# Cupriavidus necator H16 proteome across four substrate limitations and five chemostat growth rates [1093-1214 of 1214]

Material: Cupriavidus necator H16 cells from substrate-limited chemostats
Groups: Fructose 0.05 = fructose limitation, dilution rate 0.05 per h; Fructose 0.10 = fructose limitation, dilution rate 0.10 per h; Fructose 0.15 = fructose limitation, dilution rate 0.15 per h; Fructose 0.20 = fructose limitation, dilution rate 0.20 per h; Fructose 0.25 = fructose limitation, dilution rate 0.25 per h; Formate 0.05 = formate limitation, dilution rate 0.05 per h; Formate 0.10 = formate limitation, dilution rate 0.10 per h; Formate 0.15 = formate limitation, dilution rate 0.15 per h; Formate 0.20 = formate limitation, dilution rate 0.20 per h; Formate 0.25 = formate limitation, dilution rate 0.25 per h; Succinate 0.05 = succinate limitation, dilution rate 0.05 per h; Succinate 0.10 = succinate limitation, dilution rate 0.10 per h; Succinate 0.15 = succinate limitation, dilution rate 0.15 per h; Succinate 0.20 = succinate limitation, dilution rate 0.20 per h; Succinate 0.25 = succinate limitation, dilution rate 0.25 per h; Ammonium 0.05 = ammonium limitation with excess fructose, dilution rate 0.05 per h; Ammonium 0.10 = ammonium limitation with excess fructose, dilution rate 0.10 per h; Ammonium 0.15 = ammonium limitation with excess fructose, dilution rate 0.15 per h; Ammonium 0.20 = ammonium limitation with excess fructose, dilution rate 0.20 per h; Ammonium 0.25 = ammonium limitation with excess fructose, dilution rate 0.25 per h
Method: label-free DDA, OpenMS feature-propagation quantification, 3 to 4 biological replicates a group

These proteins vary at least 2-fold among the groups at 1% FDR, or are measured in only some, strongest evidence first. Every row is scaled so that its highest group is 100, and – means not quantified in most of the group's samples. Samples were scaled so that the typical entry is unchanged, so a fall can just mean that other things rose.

Gene	Protein	Fructose 0.05	Fructose 0.10	Fructose 0.15	Fructose 0.20	Fructose 0.25	Formate 0.05	Formate 0.10	Formate 0.15	Formate 0.20	Formate 0.25	Succinate 0.05	Succinate 0.10	Succinate 0.15	Succinate 0.20	Succinate 0.25	Ammonium 0.05	Ammonium 0.10	Ammonium 0.15	Ammonium 0.20	Ammonium 0.25
nrdA	Ribonucleoside-diphosphate reductase	45	69	73	81	79	65	68	90	97	100	49	82	83	83	98	46	43	71	80	77
H16_B0067	MBL fold metallo-hydrolase	57	53	70	78	68	46	47	54	42	51	42	53	60	56	59	100	89	81	78	79
recN	DNA repair protein RecN	24	32	32	38	31	76	62	100	83	69	64	72	56	73	71	32	29	40	38	38
H16_A3125	Glutathione S-transferase	58	50	50	46	27	86	82	84	86	100	64	62	47	53	32	51	42	50	44	42
H16_A1460	Alkyl hydroperoxide reductase C	46	38	47	50	45	100	75	93	73	64	58	68	63	60	66	70	69	44	36	29
fixB	Electron transfer flavoprotein subunit alpha	51	70	52	51	53	100	80	68	56	67	75	69	52	63	37	37	27	46	36	41
rplS	Large ribosomal subunit protein bL19	48	45	64	59	90	30	44	53	57	65	30	43	42	49	80	56	95	92	100	90
gdhA2	Glutamate dehydrogenase	54	28	48	60	63	65	53	74	75	80	35	36	37	32	100	50	58	67	52	55
ispH	4-hydroxy-3-methylbut-2-enyl diphosphate reductase	54	60	57	60	53	72	65	58	48	41	47	64	60	71	41	100	60	66	50	44
hscB	Co-chaperone protein HscB homolog	27	53	39	31	34	82	66	73	45	54	100	58	51	48	69	33	34	43	44	36
leuA	2-isopropylmalate synthase	44	55	52	53	54	56	57	59	61	72	77	82	100	88	84	49	47	49	54	65
H16_A2602	ABC-type transporter, ATPase component: LOSE family	29	40	31	28	46	80	71	89	59	100	72	75	56	79	69	45	39	39	42	28
nusA	Transcription termination/antitermination protein NusA	71	72	66	68	67	69	71	63	64	60	74	75	67	79	100	51	38	65	71	72
ibpA1	Hsp20/alpha crystallin family protein	81	68	51	46	52	100	62	34	32	29	57	47	29	31	36	42	30	35	46	41
fghA	S-formylglutathione hydrolase	42	64	46	40	50	63	65	100	70	74	55	71	77	88	81	67	39	43	33	41
folD	Bifunctional protein FolD	64	74	84	93	93	40	57	66	69	72	49	64	70	95	83	80	100	87	88	86
nuoD	NADH-quinone oxidoreductase subunit D	38	39	42	65	69	59	66	74	78	87	36	44	48	47	69	46	44	62	100	76
H16_A1400	Aldo/keto reductase	45	41	39	41	33	73	49	100	86	94	56	55	53	48	48	59	35	60	59	48
nrdB	Ribonucleoside-diphosphate reductase subunit beta	37	58	68	69	77	40	50	48	51	55	36	49	61	100	85	39	36	54	69	67
minE	Cell division topological specificity factor	46	45	47	38	32	94	87	53	42	34	100	76	66	66	77	33	45	33	33	29
truB	tRNA pseudouridine synthase B	53	34	55	77	80	32	41	54	63	80	54	48	41	50	100	43	28	50	47	54
parE	DNA topoisomerase 4 subunit B	66	35	69	92	81	38	41	51	49	55	37	58	53	67	91	51	44	66	100	88
H16_B0126	FadR family transcriptional regulator	100	28	36	31	36	61	57	82	57	55	63	51	56	63	61	47	40	40	44	51
glpCD	DUF3683 domain-containing protein	52	38	37	56	78	39	43	61	55	64	37	49	61	57	100	83	89	75	70	59
H16_A1199	Ferredoxin--NADP reductase 1	59	60	45	48	38	95	82	100	61	66	66	57	47	40	45	47	50	46	43	38
pcm	Protein-L-isoaspartate O-methyltransferase	33	33	32	34	31	53	37	44	43	64	41	39	56	66	100	36	34	35	37	38
H16_A0364	Insulinase family protein	75	64	59	65	31	61	61	51	56	51	100	69	69	61	51	66	64	51	63	50
glnS	Glutamine--tRNA ligase	65	61	72	82	74	53	49	57	75	77	36	56	58	59	86	83	93	90	100	97
caiB	CoA transferase	30	68	56	60	52	79	75	99	78	100	51	59	59	79	50	30	30	33	31	30
mgsA	Methylglyoxal synthase	100	65	79	72	78	84	73	63	59	53	55	51	54	40	30	77	83	67	89	64
purA	Adenylosuccinate synthetase	36	37	46	54	44	43	54	66	83	87	36	48	56	62	100	36	37	52	48	70
pilH	Response regulator	55	42	36	36	51	100	66	56	39	46	63	74	71	72	56	28	51	53	47	41
H16_A2065	Aminotransferase, class I and II	54	58	63	72	100	49	59	58	72	73	34	50	54	62	64	52	65	70	78	76
pilU	PilT/PilU family type 4a pilus ATPase	79	69	70	65	51	80	77	55	48	44	74	81	100	69	58	73	95	76	63	71
murC	UDP-N-acetylmuramate--L-alanine ligase	38	47	42	55	62	63	89	100	90	95	49	54	61	87	98	100	77	76	66	78
ilvB	Acetolactate synthase	53	60	66	76	85	41	42	47	65	69	46	62	67	63	95	69	81	81	77	100
H16_B1588	MBL fold metallo-hydrolase	47	71	73	65	96	31	36	61	98	87	30	39	66	63	49	87	90	100	93	88
hldD	ADP-L-glycero-D-manno-heptose-6-epimerase	55	48	62	65	65	49	56	100	94	85	57	63	62	73	93	37	43	61	97	70
H16_A3007	Peptidase	69	53	30	35	35	84	75	62	52	44	81	50	41	40	60	100	49	37	41	45
H16_A3592	SDR family oxidoreductase	30	91	52	30	46	100	92	75	67	66	78	68	73	63	30	46	57	33	34	29
H16_A2779	Probable extra-cytoplasmic solute receptor	100	63	49	60	42	86	70	53	49	45	65	79	57	54	42	58	54	54	37	47
rpiA	Ribose-5-phosphate isomerase A	50	45	49	58	55	95	89	100	90	88	69	61	55	76	96	50	47	48	62	56
ggt	Glutathione hydrolase proenzyme	47	58	40	48	32	71	47	48	44	38	60	48	43	39	62	100	65	46	48	37
lysA2	Diaminopimelate decarboxylase	36	70	59	56	66	50	58	69	65	67	47	64	86	92	100	44	64	62	68	65
H16_A2094	DUF2817 domain-containing protein	100	70	59	43	45	89	67	57	51	41	73	69	58	43	33	51	51	50	62	54
H16_A3722	PaaI family thioesterase	93	57	81	69	37	75	100	79	58	76	91	88	98	61	79	34	31	67	62	55
hmp2	nitric oxide dioxygenase	69	100	93	58	98	48	60	86	94	84	43	66	73	59	64	32	34	51	63	59
cphA'	Cyanophycin synthetase	60	60	64	83	99	48	63	64	58	78	40	57	84	74	100	57	64	80	74	84
ilvD	Dihydroxy-acid dehydratase	65	50	73	83	94	47	42	56	75	68	42	49	61	65	77	66	81	79	100	88
tktA	Transketolase	40	49	57	72	88	53	51	73	90	87	40	42	49	55	81	54	52	66	84	100
H16_A0762	ABC-type transporter, ATPase component	35	44	46	54	48	38	40	58	72	100	34	37	39	51	61	67	92	54	66	55
livG2	ABC transporter ATP-binding protein	41	55	66	50	62	88	67	54	49	58	100	91	100	94	39	89	73	63	68	72
uvrA2	UvrABC system protein A	30	30	34	58	79	55	52	57	75	53	50	51	54	48	89	100	51	58	81	63
H16_A0763	Replication-associated recombination protein A	40	67	60	67	94	42	58	100	59	63	59	48	75	93	62	54	32	35	36	40
hpd	4-hydroxyphenylpyruvate dioxygenase	88	77	49	37	71	94	81	84	55	56	87	65	68	51	44	100	70	67	60	67
alaS	Alanine--tRNA ligase	53	56	64	83	91	52	56	66	76	80	37	55	67	65	88	59	66	74	100	84
rpoZ	DNA-directed RNA polymerase subunit omega	89	90	88	75	71	93	85	85	67	96	83	99	100	99	78	33	68	31	42	37
H16_A2382	ABC transporter ATP-binding protein	93	97	88	82	87	100	71	75	72	84	87	81	96	100	86	50	49	63	57	66
H16_B0222	Transcriptional regulator	96	100	82	48	46	57	68	48	37	37	61	65	67	58	44	93	90	75	60	74
PHG147	DUF3644 domain-containing protein	94	51	35	50	64	80	78	68	61	38	87	68	73	47	40	100	100	58	69	48
ureE	Urease accessory protein UreE	49	45	38	34	66	42	38	41	45	40	60	35	52	37	41	81	100	90	95	60
trpA	Tryptophan synthase alpha chain	33	52	44	40	45	62	76	90	100	78	44	44	44	46	61	42	48	51	49	57
hflC2	Protein HflK	47	67	65	67	73	55	64	74	78	78	40	52	54	46	61	61	69	68	82	100
pA2	Replication initiation protein RepA	41	47	42	43	54	36	53	47	98	71	34	32	41	33	49	57	56	68	87	100
ispA	Geranyl transferase	89	80	100	95	92	54	73	65	51	56	77	76	74	80	69	58	79	53	35	47
H16_A0510	Aminoglycoside phosphotransferase	62	74	67	77	66	88	84	100	99	99	68	75	84	83	94	43	50	67	64	66
hyi2	Hydroxypyruvate isomerase	45	46	42	41	31	100	69	83	80	89	59	38	44	36	56	43	47	38	43	49
rpsE	Small ribosomal subunit protein uS5	34	61	63	44	78	44	57	67	63	83	47	51	67	73	67	46	73	76	87	100
ubiE	Ubiquinone/menaquinone biosynthesis C-methyltransferase UbiE	53	45	43	43	48	81	83	74	87	89	51	50	49	47	42	67	100	83	66	57
H16_A2352	NAD(P)-dependent oxidoreductase	43	56	45	67	68	82	60	53	61	81	68	49	58	89	100	59	36	40	41	46
H16_B0053	Probable extra-cytoplasmic solute receptor	86	79	73	80	53	76	77	67	56	54	90	77	100	93	72	84	100	77	40	46
H16_A2899	Nucleoside-diphosphate-sugar epimerase	56	77	80	81	72	34	65	57	59	72	43	66	100	92	80	39	48	54	86	69
H16_A3133	Class I SAM-dependent RNA methyltransferase	49	54	55	82	88	42	33	49	63	38	40	43	48	57	68	52	61	68	100	70
ndk	Nucleoside diphosphate kinase	36	56	50	63	65	58	57	77	64	65	50	55	57	86	100	41	32	49	69	78
H16_A3705	LysR family transcriptional regulator	37	52	48	40	49	42	47	57	49	48	48	61	79	100	62	37	46	49	44	48
H16_A3262	ATP-binding protein	51	61	70	84	95	50	59	65	81	73	46	55	65	62	100	36	57	65	77	70
H16_A2772	Probable extra-cytoplasmic solute receptor	74	50	57	72	64	44	56	64	71	73	55	50	64	62	100	77	70	59	70	71
H16_A1191	Heat shock protein 33 (HSP33)	65	89	80	84	94	58	64	76	82	75	47	67	70	78	100	53	53	58	69	71
H16_A0185	D-3-Phosphoglycerate dehydrogenase	53	58	57	61	68	54	69	72	83	60	58	59	78	88	100	51	48	48	45	50
rpoC	DNA-directed RNA polymerase subunit beta'	37	44	50	95	86	55	55	58	57	59	39	57	62	62	100	45	42	55	49	53
glk	Glucokinase	100	48	60	58	42	76	55	39	38	40	57	46	47	42	35	94	71	45	48	41
cmk	Cytidylate kinase	42	42	45	41	44	47	55	93	73	79	47	59	72	75	75	100	68	61	81	59
H16_A0669	Putative tyrosine-protein phosphatase H16_A0669	50	46	66	64	55	49	48	66	63	61	45	49	50	75	100	37	52	46	52	49
PHG342	SCP domain-containing protein	36	68	56	46	59	36	46	42	44	52	46	48	55	51	68	52	66	93	100	83
H16_A2573	7-methyl-GTP pyrophosphatase	47	75	62	56	41	51	45	58	37	62	100	59	73	73	86	36	44	44	40	48
H16_B0760	Fructose-2,6-bisphosphatase	100	82	72	84	86	53	55	48	41	38	56	61	59	48	39	77	50	58	60	71
H16_B2035	Alpha/beta hydrolase	100	91	75	86	61	64	57	46	51	41	90	69	76	68	75	64	48	50	42	42
map	Methionine aminopeptidase	42	72	47	36	40	96	91	94	66	66	100	69	87	92	47	80	86	57	59	57
rho	Transcription termination factor Rho	53	55	67	72	89	39	53	67	69	79	47	53	56	59	86	62	41	64	85	100
parA2	ATPase involved in chromosome partitioning	36	69	58	70	67	43	44	74	100	68	38	56	61	48	58	52	50	46	44	72
H16_A0745	Aldehyde dehydrogenase family protein	77	80	68	56	60	57	72	66	60	58	57	63	55	59	64	100	77	68	38	70
H16_A1921	Probable ATP-binding protein YbiT	46	55	59	74	98	53	51	69	65	58	54	56	68	69	95	66	69	65	100	88
hemK1	Class I SAM-dependent methyltransferase	52	63	70	80	86	39	41	62	63	61	44	42	51	65	67	87	83	100	72	81
H16_A0193	GTP-binding protein	82	76	89	89	100	44	87	51	55	67	49	69	68	71	76	65	70	76	94	68
H16_B2396	DUF938 domain-containing protein	100	90	76	59	52	67	66	49	40	51	67	75	47	48	42	82	79	59	50	50
purL	Phosphoribosylformylglycinamidine synthase	79	46	58	78	90	40	43	55	55	60	47	65	72	73	100	88	91	82	82	86
phhR	Response regulator transcription factor	42	45	50	43	50	52	49	64	51	55	87	74	93	100	66	80	86	55	56	52
acsA	Acetyl-coenzyme A synthetase	77	92	100	99	80	60	58	59	72	79	48	60	62	78	94	59	47	62	86	67
H16_A0933	Quinone oxidoreductase	56	70	54	45	43	100	78	72	43	49	86	74	68	68	46	77	85	53	40	44
argS	Arginine--tRNA ligase	50	55	60	70	81	48	50	63	73	68	48	60	72	89	100	64	62	69	72	69
pilT	Type IV pilus twitching motility protein PilT	61	63	45	39	47	94	91	63	49	51	92	100	87	90	54	40	93	73	49	48
pheS	Phenylalanine--tRNA ligase alpha subunit	57	54	54	53	65	50	66	57	63	67	40	51	57	56	53	38	52	57	64	100
H16_B2032	ATPase involved in chromosome partitioning	76	62	62	48	46	95	99	69	78	70	91	93	100	68	42	90	50	54	52	52
hisC	Histidinol-phosphate aminotransferase	50	56	58	63	68	46	57	68	54	78	41	67	57	100	99	56	68	66	84	78
rimP	Ribosome maturation factor RimP	63	39	45	64	57	98	65	82	75	100	58	58	62	83	75	50	63	56	73	73
H16_B0764	Glutathione S-transferase	98	84	70	100	68	78	82	73	70	39	69	88	58	87	78	42	49	41	45	45
lpxC	UDP-3-O-acyl-N-acetylglucosamine deacetylase	100	88	66	46	39	92	93	76	54	66	68	65	66	56	52	84	87	76	50	61
H16_A2336	Rhodanese-like domain-containing protein	59	53	54	65	52	58	50	42	43	41	46	41	53	52	61	54	64	92	100	84
ffh	Signal recognition particle protein	48	40	56	84	88	49	56	84	98	75	71	75	76	78	100	54	58	65	69	64
odhA	2-oxoglutarate dehydrogenase E1 component	65	44	57	93	100	58	52	52	69	62	47	53	61	57	96	90	87	81	73	78
dgt	Deoxyguanosinetriphosphate triphosphohydrolase-like protein	57	56	56	52	45	90	82	100	84	74	85	80	78	83	64	60	62	44	64	45
H16_A3350	Probable extra-cytoplasmic solute receptor	81	56	57	55	44	94	78	80	68	100	91	68	56	75	51	65	55	47	45	45
suhB	Inositol-1-monophosphatase	76	72	64	87	95	64	79	89	75	76	52	62	73	84	100	50	60	67	87	95
atpA	ATP synthase subunit alpha	73	78	99	89	100	47	75	77	92	77	46	68	78	69	91	62	75	97	80	96
pyrE	Orotate phosphoribosyltransferase	70	75	67	63	61	74	100	100	79	92	68	67	86	83	68	48	57	59	63	67
H16_A3292	Molybdopterin oxidoreductase	71	68	71	75	63	78	75	51	52	48	75	86	95	82	75	100	87	82	79	59
smc	Chromosome partition protein Smc	45	65	62	67	75	56	78	86	85	84	53	59	78	100	89	67	67	73	73	76
ispG	4-hydroxy-3-methylbut-2-en-1-yl diphosphate synthase (flavodoxin)	52	65	66	81	100	72	66	78	79	71	46	66	93	91	95	70	72	70	80	70
aroG2	Phospho-2-dehydro-3-deoxyheptonate aldolase	100	71	68	67	69	90	78	49	57	55	68	60	58	52	57	91	62	61	47	59
tuf1	Elongation factor Tu	79	81	75	88	100	63	77	78	75	81	69	78	82	91	98	49	53	70	84	96
cphA	Cyanophycin synthetase	73	55	63	62	67	56	51	65	61	76	61	53	54	49	94	68	50	93	100	99
scpB	Putative transcriptional regulator (Ypuh-like)	92	80	82	86	86	52	59	55	64	53	50	64	66	74	64	76	73	74	100	97